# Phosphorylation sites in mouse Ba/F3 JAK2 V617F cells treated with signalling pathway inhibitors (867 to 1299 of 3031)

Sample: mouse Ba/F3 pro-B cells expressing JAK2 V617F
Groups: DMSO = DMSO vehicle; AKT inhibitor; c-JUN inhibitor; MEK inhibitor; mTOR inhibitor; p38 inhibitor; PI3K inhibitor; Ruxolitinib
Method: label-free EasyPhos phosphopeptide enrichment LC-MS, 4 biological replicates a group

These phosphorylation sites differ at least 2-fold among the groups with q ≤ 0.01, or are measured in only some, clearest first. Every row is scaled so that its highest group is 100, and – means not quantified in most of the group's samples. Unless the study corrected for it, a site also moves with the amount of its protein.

gene	residue	protein_id	DMSO	AKT inhibitor	c-JUN inhibitor	MEK inhibitor	mTOR inhibitor	p38 inhibitor	PI3K inhibitor	Ruxolitinib
Usp32	S1361	F8VPZ3	–	25	–	100	–	92	–	51
Setd1a	S1176	E9PYH6	100	53	–	–	28	–	–	52
Snrnp70	S226	Q62376	81	63	35	52	56	100	56	50
Srgap2	S994	Q91Z67	68	87	57	21	100	73	61	36
Lsg1	S271	Q3UM18	26	27	29	22	14	30	41	100
Smarcc2	S286	Q6PDG5	40	43	100	62	87	52	62	47
Sash3	S38	Q8K352	70	94	82	31	70	56	100	89
Itprid2	S736	Q922B9	68	100	91	82	74	76	37	71
Pfkp	S7	Q9WUA3	25	52	28	20	27	24	37	100
Crtc3	S396	Q91X84	100	60	41	33	66	91	51	35
Cdk12	S340	Q14AX6	71	76	44	76	80	94	85	100
Ndrg1	S336	Q62433	100	55	15	33	19	40	43	57
Arhgef2	S174	Q60875	64	82	56	88	100	66	22	91
Ppp1r7	S27	Q3UM45	36	57	54	45	69	54	100	54
Arid4a	S713	F8VPQ2	82	25	70	46	66	16	100	32
Frmd6	S525	Q8C0V9	93	30	84	100	87	58	53	39
Eif4ebp1	S64 and/or T69	Q60876	100	27	–	67	–	58	–	34
Psd4	S969	Q8BLR5	85	40	–	54	39	59	100	65
Hirip3	S575	Q8BLH7	58	39	100	93	64	58	48	41
Purb	S113	O35295	75	41	–	100	21	72	–	60
Ap3d1	S784	O54774	59	61	100	53	50	64	38	63
Cry1	S588	P97784	26	53	100	37	83	20	36	64
Tcf12	S583	Q61286	66	63	100	8	92	–	–	–
Mast4	S1375	Q811L6	61	70	40	56	100	72	91	54
Nelfa	S363	Q8BG30	100	68	42	58	49	99	55	62
Tfeb	S108	Q9R210	100	51	73	81	23	77	–	–
Rgs14	S289	P97492	95	67	–	100	–	61	94	28
Hnrnpk	S379	P61979	85	97	60	63	70	46	39	100
Zfc3h1	S1049	B2RT41	32	66	100	42	87	–	47	86
Nfx1	S149	B1AY10	88	16	–	38	12	11	20	100
Ing5	T152	Q9D8Y8	–	45	–	100	18	64	19	–
Brca1	S240	P48754	85	62	95	27	54	82	76	100
Top2b	S1332	Q64511	43	65	86	63	81	60	100	90
Tor1aip1	S140	Q921T2	100	69	41	87	52	76	73	53
Atp2b1	T1165	G5E829	96	69	55	58	46	100	43	63
Trpm7	S1498	Q923J1	55	30	64	80	100	21	37	66
Larp4b	S400	Q6A0A2	75	53	–	55	96	100	–	28
Atxn2l	S503	Q7TQH0	43	49	48	68	44	33	43	100
Epb41l2	S201	O70318	100	36	–	77	–	43	11	45
Arhgap4	S751	Q3TE27	45	45	100	–	46	38	–	48
Npat	S1249	Q8BMA5	91	41	52	100	50	100	61	61
Ptk2b	S375	Q9QVP9	100	74	65	19	68	92	45	98
Usp36	S75	B1AQJ2	100	96	15	96	40	99	17	50
Scap	S850	Q6GQT6	26	100	36	30	18	22	23	40
Ccnl1	S451	Q52KE7	100	67	19	–	34	30	54	20
Rbm15	S291	Q0VBL3	71	60	31	100	75	71	58	37
Rprd2	S374	Q6NXI6	56	52	57	32	30	54	100	41
Cherp	S826	Q8CGZ0	36	100	37	92	79	18	100	23
Sf3b2	S292	Q3UJB0	44	69	70	69	89	73	23	100
Rbm39	S334	Q8VH51	54	90	42	100	82	41	69	85
Herc1	S2718	E9PZP8	–	30	84	47	100	30	28	–
Brca1	S717	P48754	68	62	51	61	45	53	64	100
Macf1	S3082	Q9QXZ0	69	66	100	45	81	52	85	62
Tex2	S269	Q6ZPJ0	44	76	25	22	100	77	68	48
Srrm1	T633	Q52KI8	72	59	43	78	74	71	55	100
Hps5	S534	P59438	100	76	70	33	61	86	65	68
Znf638	S488	Q61464	34	56	100	70	43	60	15	67
Atf2	T51	P16951	46	52	100	51	61	46	96	65
Tnf	S5	P06804	95	100	41	73	64	59	36	73
Usp36	S512	B1AQJ2	100	68	17	87	32	54	91	45
Eef1d	S133	P57776	84	40	100	69	69	64	61	35
Ahctf1	S1218	Q8CJF7	60	85	40	100	95	33	–	20
Mtdh	S423	Q80WJ7	36	35	100	48	70	61	55	33
Cactin	S94 and/or S96	Q9CS00	71	69	39	68	76	100	68	76
Map7d1	S366	A2AJI0	–	37	–	100	29	–	26	–
Nfkb1	S447	P25799	70	67	93	100	81	78	97	47
Trip12	S1069	G5E870	91	54	16	100	–	60	–	40
Ep400	T2210	Q8CHI8	64	98	–	100	–	93	34	37
Camsap1	S1069	A2AHC3	70	47	78	30	72	100	83	56
Kdm5c	S893 and/or S897	P41230	100	96	–	44	15	56	–	–
Phf6	S204	Q9D4J7	72	91	100	69	43	82	23	70
Atn1	S731	O35126	64	71	58	20	–	22	100	62
Naf1	S308	Q3UMQ8	48	50	100	58	70	71	75	60
Srsf2	S189	Q62093	42	64	43	69	47	68	100	91
Nolc1	S626	E9Q5C9	70	100	33	83	75	71	56	87
Srsf2	S191	Q62093	41	64	43	69	47	68	100	91
Nfx1	S147	B1AY10	100	42	16	64	26	67	26	90
Ncapg	S967	E9PWG6	69	–	–	100	16	19	8	28
Ppp6r3	T602 and/or S605	Q922D4	89	91	36	86	43	69	82	100
Znf687	S374	Q9D2D7	66	65	100	45	67	53	91	63
Tra2a	S20	Q6PFR5	60	43	34	72	13	62	100	99
Nup133	S40	Q8R0G9	74	58	–	–	69	36	53	100
Hdac7	S178	Q8C2B3	20	54	72	93	78	93	100	–
Tnrc6b	S1313	Q8BKI2	45	30	97	44	100	14	46	49
Bud13	T134	Q8R149	20	20	100	17	16	34	55	14
Gigyf2	S19	Q6Y7W8	30	–	72	–	47	–	98	100
Myl12b	T19	Q3THE2	68	93	32	31	69	62	33	100
Map1b	S1255	P14873	53	42	14	65	26	93	44	100
Arhgap6	S669	O54834	60	100	–	59	–	15	–	48
Bicra	S1427	F8VPZ9	100	44	65	49	65	67	54	35
U2af2	S79	P26369	100	50	97	39	71	83	68	88
Snx17	S437 and/or S440	Q8BVL3	61	65	36	–	51	50	84	100
Tle4	S273	Q62441	56	71	44	48	54	39	76	100
Specc1l	S888	Q2KN98	87	66	52	77	68	19	72	100
Ndrg3	S334	Q9QYF9	92	72	32	100	57	79	91	55
Ldb1	S410	P70662	63	56	55	61	35	54	100	57
Col15a1	S615	O35206	91	77	73	43	100	90	86	53
Atrx	S766	Q61687	30	65	67	100	70	71	64	86
Zranb2	S181	Q9R020	73	80	38	67	96	100	78	52
Cdk5rap2	S1372	Q8K389	100	–	15	–	–	–	26	77
Mki67	S2980	E9PVX6	46	36	100	43	66	45	55	28
Tert	T1048 and/or Y1065	O70372	26	100	35	–	27	36	38	29
Zc3h13	S1516	E9Q784	46	53	100	30	49	65	55	73
Pom121	S367	Q8K3Z9	69	62	–	100	58	–	35	–
Eif4ebp1	T45	Q60876	99	51	43	65	–	100	–	41
Wtap	S256	Q9ER69	93	100	63	63	89	44	90	62
Psen2	S22	Q61144	49	92	44	38	84	59	52	100
Map1s	S730	Q8C052	82	100	39	67	88	72	82	81
Rfx7	S1177	F8VPJ6	91	89	100	100	81	90	40	78
Ccdc117	S52	Q6PB51	100	–	–	36	14	–	73	16
Wdhd1	T819	P59328	32	63	100	62	–	38	31	53
Msl3	S404	Q9WVG9	100	89	20	91	27	96	57	95
Med1	S784	Q925J9	100	50	42	31	52	35	40	52
Ppig	S254 and/or S255	A2AR02	–	–	48	–	57	28	100	32
Kif18b	S484	Q6PFD6	61	72	49	43	60	58	100	48
Ap4e1	S851	Q80V94	42	23	43	–	31	–	45	100
Gch1	S24	Q05915	83	92	49	61	38	55	59	100
Ncor2	S152	Q9WU42	81	66	52	39	45	55	89	100
Gapvd1	S791	Q6PAR5	37	46	–	51	–	28	42	100
Srrm2	S1416	Q8BTI8	27	–	87	91	–	100	–	–
Cmtr1	S50	Q9DBC3	29	50	34	28	35	49	68	100
Tpd52l2	S12	Q9CYZ2	78	100	40	81	93	69	64	41
Srrm2	S351	Q8BTI8	61	48	57	77	55	71	83	100
Topbp1	S862 and/or S863	Q6ZQF0	49	–	–	19	–	–	–	100
Nup153	S339	E9Q3G8	54	75	59	48	100	72	70	46
Grk5	T485	Q8VEB1	84	87	71	81	65	94	43	100
Ptpn7	S143	Q8BUM3	77	100	84	42	81	34	71	76
Znf639	S60	Q99KZ6	36	36	100	36	–	46	37	30
Ncor2	S149	Q9WU42	81	65	51	40	44	55	89	100
Mink1	S746	Q9JM52	100	26	89	86	34	72	76	25
Srrm2	S349	Q8BTI8	61	48	57	77	56	71	83	100
Son	S2027	Q9QX47	47	72	58	58	69	62	73	100
Tsc22d2	S587	E9Q7M2	35	66	73	55	78	47	67	100
Pdlim5	S332	Q8CI51	100	68	43	78	76	99	53	61
Nbn	S638	Q9R207	–	78	60	27	–	39	98	100
Srrm1	S526	Q52KI8	92	–	–	83	22	81	–	100
Washc2	S533	Q6PGL7	34	68	100	43	46	41	46	36
Spen	S1077	Q62504	100	8	18	–	7	–	–	12
Nsf	S472	P46460	–	100	39	62	46	46	56	97
Znf385a	S160	Q8VD12	100	80	52	73	45	60	47	81
Prpf6	T275 and/or S279	Q91YR7	100	55	47	32	53	77	27	84
Dnajc6	S683	Q80TZ3	47	97	31	25	71	58	100	16
Kdm2b	S470	Q6P1G2	45	50	61	41	49	45	100	68
Smarcad1	T54	Q04692	56	52	81	51	46	71	92	100
H2bc7	S57	P10853	–	–	100	–	20	66	–	–
Ahctf1	S1381	Q8CJF7	75	56	50	100	43	63	66	65
Nbn	S398	Q9R207	52	73	100	73	43	78	45	65
Numa1	S167	E9Q7G0	100	55	63	37	59	71	38	51
Phf8	S820	Q80TJ7	62	50	–	100	28	90	–	28
Rrp8	S58	Q9DB85	58	61	33	100	56	50	–	61
Lrba	S982	Q9ESE1	79	98	64	40	92	99	92	100
Eif3c	S39	Q8R1B4	92	75	86	100	53	83	47	92
Spen	S1773	Q62504	100	48	59	78	44	57	54	66
Spdl1	S558	Q923A2	100	63	92	17	74	78	74	52
Gpbp1l1	S49	Q6NZP2	53	75	64	–	79	100	39	65
Stom	S161	P54116	37	54	100	60	75	67	47	66
Clspn	S701	Q80YR7	43	44	20	33	57	49	58	100
Riox1	S107	Q9JJF3	94	45	87	79	–	32	45	100
Mybbp1a	S1248	Q7TPV4	68	100	31	52	66	51	71	75
Tra2a	T24	Q6PFR5	59	43	21	72	24	61	100	77
Top2b	S1330	Q64511	44	62	79	58	77	57	100	84
Frmd6	S522	Q8C0V9	93	30	82	100	90	58	53	39
Matr3	S598	Q8K310	74	64	76	99	40	100	97	92
Golph3	S35	Q9CRA5	100	38	45	81	29	50	61	64
Fam83h	S1041	Q148V8	69	76	82	52	59	33	100	69
Nup214	S930	Q80U93	82	41	100	65	72	48	37	42
Acin1	S710	Q9JIX8	100	31	47	30	51	62	38	47
Numa1	S270	E9Q7G0	80	87	100	80	38	68	50	99
Pfkfb2	S486	P70265	–	58	36	100	51	56	–	47
Nop56	T467	Q9D6Z1	15	28	17	54	54	17	40	100
Ppp6r1	S739	Q7TSI3	88	58	46	28	76	100	31	29
H2ax	S140	P27661	37	100	50	58	35	48	41	76
Map1a	S526 and/or S527	Q9QYR6	79	56	61	44	61	71	57	100
Efr3a	S220	Q8BG67	–	94	75	19	100	64	48	–
Ercc6l	S1039 and/or S1043	Q8BHK9	44	33	–	–	72	65	100	59
Rtf1	S702	A2AQ19	39	100	–	50	68	56	50	31
Ppp2r5e	S34	Q61151	86	82	33	86	59	76	100	56
Stk10	T950	O55098	100	48	49	71	80	72	64	40
Tmf1	S329	B9EKI3	71	79	–	81	89	35	91	100
Aak1	S635	Q3UHJ0	100	82	49	81	83	85	29	76
Lmna	S392	P48678	100	40	47	80	59	38	67	88
Srrm2	S761	Q8BTI8	–	58	3	–	56	–	100	53
Wnk1	S172	P83741	72	48	–	100	47	76	–	56
Arhgap17	T736	Q3UIA2	92	100	30	97	51	74	72	59
Atrx	S1223	Q61687	56	47	53	31	48	100	41	94
Eif4ebp2	T37	P70445	74	36	28	–	–	100	–	–
Ranbp3	S58	Q9CT10	73	58	53	100	42	79	63	59
Irf2bp1	S436	Q8R3Y8	100	45	60	77	56	77	85	48
Chd4	S98	Q6PDQ2	55	94	31	26	30	37	51	100
Hnrnpa0	S84	Q9CX86	47	–	18	44	100	14	48	–
Ppp1r7	S12	Q3UM45	42	100	83	57	39	58	44	55
Phf3	S656	B2RQG2	96	53	100	–	41	60	43	65
Sytl3	S271	Q99N48	94	100	73	73	92	74	36	76
Nherf1	S275	P70441	91	49	58	81	60	100	56	71
Map3k5	S1040	O35099	68	25	100	26	77	19	17	75
Arhgap25	S363	Q8BYW1	41	93	78	–	100	79	83	14
Plekhm1	S436	Q7TSI1	43	90	62	34	79	55	100	–
Smg1	S3553	Q8BKX6	65	91	45	87	100	65	29	84
Zfpm1	T944	O35615	97	52	20	55	28	50	100	78
Dnttip1	S156	Q99LB0	–	15	–	–	–	100	–	–
Grk5	S484	Q8VEB1	87	92	76	90	70	100	46	100
Kansl1	S925	Q80TG1	64	74	62	44	73	62	100	96
Lmnb2	S427	P21619	38	51	20	100	22	49	42	15
Ube4b	S23	Q9ES00	45	100	27	–	72	52	87	38
G3bp1	S149	P97855	69	38	99	63	77	53	54	100
Rnf113a2	S329	Q14B01	19	80	100	49	57	74	–	92
Sh3rf1	S745	Q69ZI1	100	62	46	36	53	59	43	65
Inf2	S1226	Q0GNC1	53	55	46	30	41	35	61	100
Cdk12	S344	Q14AX6	62	65	49	69	70	80	83	100
Fam76b	T215	Q80XP8	82	68	43	56	43	81	89	100
Rbm33	S1032	Q9CXK9	78	69	95	61	59	37	87	100
Iscu	S15	Q9D7P6	100	78	82	25	73	87	60	91
Usp24	S1940	B1AY13	78	55	34	100	46	72	34	69
Rptor	S859	Q8K4Q0	90	82	63	100	94	72	–	41
Etv6	S185	P97360	49	72	66	55	51	73	35	100
Nup133	S498	Q8R0G9	34	62	100	26	65	47	37	–
Setd1a	T1174	E9PYH6	100	–	–	–	28	–	–	52
Zc3h18	S80	Q0P678	38	100	27	17	36	23	39	17
Samsn1	S297 and/or S301	P57725	63	82	47	–	100	58	62	41
Rif1	S1540	Q6PR54	41	40	100	98	92	71	85	33
Atf7	T53	Q8R0S1	44	54	57	53	57	45	100	65
Bclaf1	S529	Q8K019	100	53	42	89	64	81	48	52
Dhx57	S128	Q6P5D3	55	–	36	100	50	69	33	84
Atf7	T51	Q8R0S1	44	54	57	53	57	45	100	65
Slc9a1	S730 and/or S733	Q61165	45	100	57	–	53	18	54	73
Paf1	S394	Q8K2T8	100	36	20	82	22	99	36	88
Srrm2	S1822	Q8BTI8	34	17	28	–	–	51	66	100
Exosc5	S23	Q9CRA8	56	78	66	58	65	66	44	100
Pnn	S698	O35691	37	42	100	94	28	37	98	38
Tp53bp1	S332	P70399	47	47	54	41	47	58	33	100
Ap2a1	S652	P17426	46	–	78	32	54	–	22	100
Slc9a6	S687	A1L3P4	39	100	38	92	85	97	51	61
Clasp1	S1088	Q80TV8	100	65	49	83	97	76	77	41
Kif13a	S1600	Q9EQW7	68	61	38	79	49	65	100	68
Mis18bp1	S638	Q80WQ8	45	54	67	29	61	–	100	58
Bclaf1	T303	Q8K019	80	55	26	31	46	34	74	100
Irf2bpl	S195	Q8K3X4	89	55	39	100	47	78	48	–
Srrm2	S1556	Q8BTI8	–	83	24	–	48	100	80	–
Abi1	S225	Q8CBW3	48	48	23	68	72	84	100	63
Rrp12	S1214	Q6P5B0	–	33	–	34	28	25	37	100
Rplp2	S102	P99027	33	54	42	36	48	40	34	100
Zzef1	S1538	Q5SSH7	58	80	100	32	66	–	84	88
Srrm2	S2084	Q8BTI8	53	73	63	81	100	81	43	98
Npm1	S252	Q61937	100	62	29	86	–	88	–	60
Sipa1l1	S1387	Q8C0T5	78	27	80	19	86	21	63	100
Ndrg3	S331	Q9QYF9	84	67	39	100	64	86	67	42
Micall2	S143	Q3TN34	100	61	50	69	47	72	57	53
Srsf5	S226	O35326	38	18	15	60	98	100	31	27
Dcaf1	S978	Q80TR8	34	–	100	19	–	–	56	39
Cnr2	T338	P47936	41	–	–	52	–	100	–	37
Znf280c	S528	Q6P3Y5	44	61	100	51	–	29	38	24
Lcmt1	S247	A2RTH5	38	63	48	67	100	58	40	37
Kif15	S568	Q6P9L6	67	54	100	64	75	59	68	44
Zc3h13	S1273	E9Q784	31	34	95	69	16	68	100	31
Kpna2	S62	P52293	80	99	42	77	84	97	100	63
Srrm2	S1453	Q8BTI8	47	27	59	72	17	78	100	55
Sh3bp1	S535	P55194	100	42	55	41	30	81	98	81
Arhgap25	S509	Q8BYW1	–	–	100	18	–	–	–	–
Mrtfb	S839	P59759	93	65	100	49	87	35	42	77
Zfpm1	S493	O35615	23	74	–	100	15	20	18	65
Plcb3	S1105	P51432	93	89	42	100	64	65	62	96
Rif1	S1538	Q6PR54	31	31	83	88	100	61	79	32
Cep55	S423	Q8BT07	68	96	55	51	100	–	–	41
Srrm2	S1438	Q8BTI8	56	47	65	54	43	60	69	100
Chd1	S1094 and/or S1096	P40201	28	58	57	91	43	69	100	48
Srrm2	S1439	Q8BTI8	56	47	65	53	43	60	69	100
Copa	S402	Q8CIE6	38	45	63	55	39	55	100	66
Chd4	S101	Q6PDQ2	74	68	44	49	23	21	20	100
Prp4k	S578	Q61136	49	74	68	56	61	69	100	85
Psen2	S19	Q61144	49	92	44	38	82	59	52	100
Set	S7	Q9EQU5	44	55	–	34	44	100	55	34
Reps1	S561	O54916	96	83	63	93	94	100	41	94
Utp14a	S567	Q640M1	85	80	45	60	80	55	60	100
Ncf2	S332	O70145	100	54	56	67	54	66	50	55
Pdlim2	S199	Q8R1G6	67	84	43	63	100	100	72	60
Nbn	S508	Q9R207	42	–	100	69	31	46	60	75
Vamp4	S30	O70480	35	33	100	52	68	40	44	40
Blm	S249	O88700	43	77	82	61	97	56	69	100
Pnn	S700	O35691	87	99	31	69	50	100	49	73
Cast	T224	P51125	–	62	20	–	70	74	100	–
Actr8	S132	Q8R2S9	84	46	100	61	69	55	42	67
Ralgapa1	S860	Q6GYP7	62	29	22	87	30	40	44	100
Bltp1	S4613	A2AAE1	48	90	86	62	85	82	100	53
Ofd1	S670	Q80Z25	90	67	53	100	57	69	33	68
Spice1	T236	Q8C804	49	61	100	43	68	83	64	88
Pag1	S379	Q3U1F9	65	100	78	37	68	66	59	48
Ccne1	S385	Q61457	64	75	100	84	67	83	29	81
Rbm14	T206	Q8C2Q3	100	58	80	73	60	70	47	82
Pkn1	S536 and/or S540	P70268	83	79	99	40	100	41	50	62
Incenp	S218	Q9WU62	100	74	38	73	44	51	51	53
Eif5b	S139	Q05D44	36	56	84	55	71	63	100	56
Supt6h	T1532 and/or S1535	Q62383	37	65	71	100	95	79	32	28
Plekhg3	S737	Q4VAC9	74	65	22	100	75	–	78	57
Phf12	S131	Q5SPL2	95	99	82	21	88	97	91	100
Ap2a1	T653	P17426	41	25	65	17	48	23	20	100
Hnrnpa1	S95	P49312	100	58	41	66	44	94	31	65
Bcl2l13	S343	P59017	100	77	27	88	51	49	38	–
Zeb2	T782	Q9R0G7	100	48	31	74	38	65	42	43
Rplp1	S101	P47955	37	46	33	40	36	40	32	100
Ppp1r37	S566	Q8BKR5	–	54	64	44	52	43	100	30
H2-D1	S356	P14426	50	90	49	90	87	69	63	100
Ranbp2	T896	Q9ERU9	100	39	45	75	50	–	52	33
Arfgef1	S1566	G3X9K3	63	46	98	39	58	100	37	70
Uba1	S835	Q02053	100	69	96	77	77	72	44	60
Fyb1	S561	O35601	69	100	–	84	77	42	61	44
Mindy1	S103	Q76LS9	68	87	50	38	100	–	55	–
Atn1	S77	O35126	38	53	100	54	97	70	41	53
Ripor1	S347	Q68FE6	100	69	54	87	87	87	41	55
Prp4k	S580	Q61136	50	74	67	57	60	70	100	85
Spice1	S240	Q8C804	67	64	100	47	76	93	87	99
Hmox2	S2 and/or S3	O70252	44	76	82	41	100	35	24	22
Rbbp6	S771 and/or S773	P97868	37	50	32	54	52	65	67	100
Amer1	S753	Q7TS75	24	25	25	–	23	26	100	18
Tcf3	S140	P15806	80	70	100	60	13	60	84	–
Mideas	S988	E9Q2I4	40	28	68	–	22	–	100	43
Phf3	S658	B2RQG2	96	53	100	–	41	65	43	65
Sipa1l1	S1249	Q8C0T5	100	55	38	69	66	95	54	72
Bclaf3	S600	A2AG58	27	54	41	100	26	52	54	23
Srrm2	S1604	Q8BTI8	41	–	–	–	20	19	100	–
Ccny	S83	Q8BGU5	56	73	54	37	100	64	60	45
Ap3d1	S825	O54774	76	100	41	79	51	69	–	40
Polr1f	S325	Q78WZ7	82	49	27	37	30	43	100	46
Utp14b	S402 and/or S403 and/or S405	Q6EJB6	100	–	23	–	–	61	20	90
Camsap1	S823	A2AHC3	100	31	–	–	–	–	45	94
Lrch4	S513	Q921G6	60	62	57	15	69	–	100	50
Svil	S50	Q8K4L3	100	–	51	66	40	79	57	40
Rps6ka3	S375	P18654	76	78	33	–	100	75	69	53
Ddx55	S594	Q6ZPL9	66	63	100	86	66	89	40	63
Pdlim5	T110	Q8CI51	100	34	–	–	–	–	98	50
Oser1	S84	Q9D722	75	22	30	78	57	91	46	100
Nav1	S93	Q8CH77	43	45	64	100	62	58	57	51
Rhbdf2	T190	Q80WQ6	100	–	–	–	–	–	–	20
Eif4ebp1	T36	Q60876	88	39	50	56	–	100	7	49
Afg3l1	S91	Q920A7	34	50	50	100	41	48	–	45
Erc1	S17	Q99MI1	66	34	43	100	64	77	72	46
Znf800	S460	Q0VEE6	73	40	67	94	38	73	100	70
Mdc1	S918	Q5PSV9	65	62	100	70	–	76	49	96
Nfatc2	S257	Q60591	42	–	35	76	100	–	–	86
Tcof1	T171	O08784	62	71	77	100	66	75	48	54
Cpsf7	S48	Q8BTV2	100	62	46	76	71	83	61	62
Clk4	S136	O35493	68	96	83	23	89	86	61	100
Cabin1	T2123	G3X8Q1	23	85	100	25	76	25	63	–
Arid3a	S127	Q62431	–	61	100	71	99	59	33	30
Znf385a	S162	Q8VD12	85	61	45	75	37	42	30	100
Ppp1r7	S45 and/or S48	Q3UM45	59	68	42	36	44	37	77	100
Mdc1	S298	Q5PSV9	35	34	100	47	66	42	75	82
Add1	S12	Q9QYC0	–	64	46	64	90	75	100	40
Set	S160	Q9EQU5	48	55	100	39	61	58	50	58
Znf280c	S108	Q6P3Y5	61	89	47	55	71	66	38	100
Srrm1	S211	Q52KI8	53	73	43	65	49	64	100	64
Tp53bp1	S571	P70399	49	70	100	55	24	58	37	51
Atn1	S79	O35126	38	48	100	54	94	64	55	52
Acin1	S863	Q9JIX8	39	41	37	31	41	29	32	100
Pold3	S454	Q9EQ28	41	46	77	–	32	–	69	100
Fas	S220	P25446	54	97	27	56	35	41	–	100
Cbx3	S99	P23198	75	51	82	47	26	18	100	61
Znf800	S416	Q0VEE6	–	–	100	–	21	–	–	–
Tfeb	S121	Q9R210	100	–	89	87	48	82	96	42
Ppp1r10	S382	Q80W00	80	50	100	78	71	68	48	51
Hmga1	S8	P17095	75	80	56	100	26	54	36	–
Smarcad1	S57	Q04692	62	54	85	55	50	70	85	100
Gapvd1	S902	Q6PAR5	37	39	100	40	54	54	47	48
Bptf	S1312	A2A654	85	71	57	24	37	20	40	100
Utp14a	S570	Q640M1	70	58	38	71	62	50	54	100
Srrm1	S723	Q52KI8	33	58	24	100	27	84	29	69
Znf638	S486	Q61464	33	72	100	90	55	76	18	85
Sphk2	S364	Q9JIA7	57	100	52	19	68	62	71	69
Svil	S960	Q8K4L3	59	69	68	30	70	100	75	91
Sos1	S1078	Q62245	79	100	75	42	84	82	89	69
Wdr81	S1570	Q5ND34	77	79	–	35	100	79	64	–
Srpk2	S10	O54781	40	36	57	70	50	55	100	33
Rasgrp2	S554	Q9QUG9	90	70	28	26	100	54	23	53
Peg12	S234 and/or S245	Q9WVA7	48	51	100	46	72	–	–	–
Fhod1	S514	Q6P9Q4	–	45	100	–	43	–	80	–
Srrm1	S427	Q52KI8	75	66	47	83	76	99	94	100
Mki67	S373	E9PVX6	46	37	32	35	83	39	100	47
Sf3b2	S290	Q3UJB0	44	74	75	74	80	81	30	100
Smg1	T3570	Q8BKX6	95	70	66	85	100	83	43	69
Tjp2	S393	Q9Z0U1	51	68	72	50	66	61	79	100
Srsf1	S205	Q6PDM2	44	42	–	100	–	63	–	32
Srrm2	S2073	Q8BTI8	45	61	44	94	100	90	38	44
Znf638	S877	Q61464	27	43	100	35	37	30	34	49
Pcgf6	S118	Q99NA9	52	26	21	100	–	55	51	45
Ccdc86	S161	Q9JJ89	96	62	52	100	45	61	23	84
Ythdf2	S2	Q91YT7	73	56	43	77	60	47	100	50
Tbc1d8b	S952	A3KGB4	100	25	31	40	13	63	–	68
Ogfr	S403	Q99PG2	58	100	65	35	59	63	50	40
Sorbs1	S1209	Q62417	77	48	33	80	84	100	88	65
Rabep2	S180	Q91WG2	81	89	40	80	77	71	26	100
Nop2	S584 and/or T588	Q922K7	44	100	46	48	78	52	79	57
Arhgap27	S636	A2AB59	87	83	27	70	45	80	56	100
Ksr1	S300	Q61097	47	96	34	49	75	–	100	37
Camsap1	S1041	A2AHC3	96	57	61	49	71	100	86	44
Csrnp1	S523	P59054	27	62	69	50	100	55	72	26
Itfg2	S104	Q91WI7	68	46	64	31	60	56	41	100
Pim2	S70	Q62070	61	43	33	42	75	100	65	20
Rad51ap1	S129	Q8C551	–	100	–	52	67	41	79	33
Nup98	T670	Q6PFD9	100	–	–	75	–	28	–	71
Smarcc1	S775	P97496	100	54	33	76	37	77	32	73
Rpl15	S187	Q9CZM2	56	74	100	53	86	43	38	30
Tox4	S182	Q8BU11	38	60	49	72	49	58	100	59
Ankrd17	S2401	Q99NH0	100	46	67	93	76	85	95	67
Ap2a1	S655	P17426	53	22	57	33	42	32	17	100
Rcc1	S11	Q8VE37	48	62	100	63	82	63	57	69
Dhx8	S252 and/or S254	A2A4P0	–	76	–	72	–	69	87	100
Atxn2l	S683	Q7TQH0	85	61	26	50	82	100	56	24
Ibtk	S1005	Q6ZPR6	55	63	–	100	49	95	37	54
Bmp2k	S1087	Q91Z96	100	48	27	74	43	27	58	90
Dennd4a	S950	E9Q8V6	78	78	72	75	72	100	45	89
Tra2a	S14	Q6PFR5	43	53	58	48	63	56	69	100
Irf2bp2	S343	E9Q1P8	79	45	77	72	52	61	100	70
Fam111a	S8	Q9D2L9	62	71	–	42	62	81	100	37
Srrm2	S248 and/or S250	Q8BTI8	45	60	59	44	37	59	100	74
Rasal3	S256	Q8C2K5	63	27	60	61	55	100	48	29
Hnrnpa1	S4	P49312	41	69	100	52	98	59	84	57
Gnl3	S95	Q8CI11	68	76	61	62	67	63	29	100
Iqsec1	S415	Q8R0S2	77	57	40	80	52	70	100	56
Dbnl	S277	Q62418	86	95	38	43	44	38	96	100
Sqstm1	S357	Q64337	54	100	33	79	39	69	70	42
Phf21a	S456 and/or S464	Q6ZPK0	49	57	69	100	67	74	–	71
Chd3	S1653	B1AR17	–	100	27	69	79	16	47	99
Cdk18	S109	Q04899	63	–	100	74	88	67	72	39
Utp18	S118	Q5SSI6	67	72	43	64	28	21	100	94
Ikzf2	S56	P81183	44	83	66	63	65	77	44	100
Pdcd11	S1468	Q6NS46	100	79	42	74	53	85	41	98
Sash3	S34	Q8K352	59	88	100	40	70	21	97	83
Phf6	S145	Q9D4J7	84	74	58	42	30	100	96	91
Zc3h13	S1090	E9Q784	52	58	52	55	37	58	100	78
Synrg	S998	Q5SV85	91	70	60	88	77	100	47	39
Bcl9l	S118	Q67FY2	61	40	100	33	62	35	75	71
Q3TEI4	S972	Q3TEI4	38	21	–	44	44	48	39	100
Rps17	S113	P63276	60	93	78	30	81	95	63	100
Slc9a1	S701	Q61165	85	61	55	47	61	60	100	88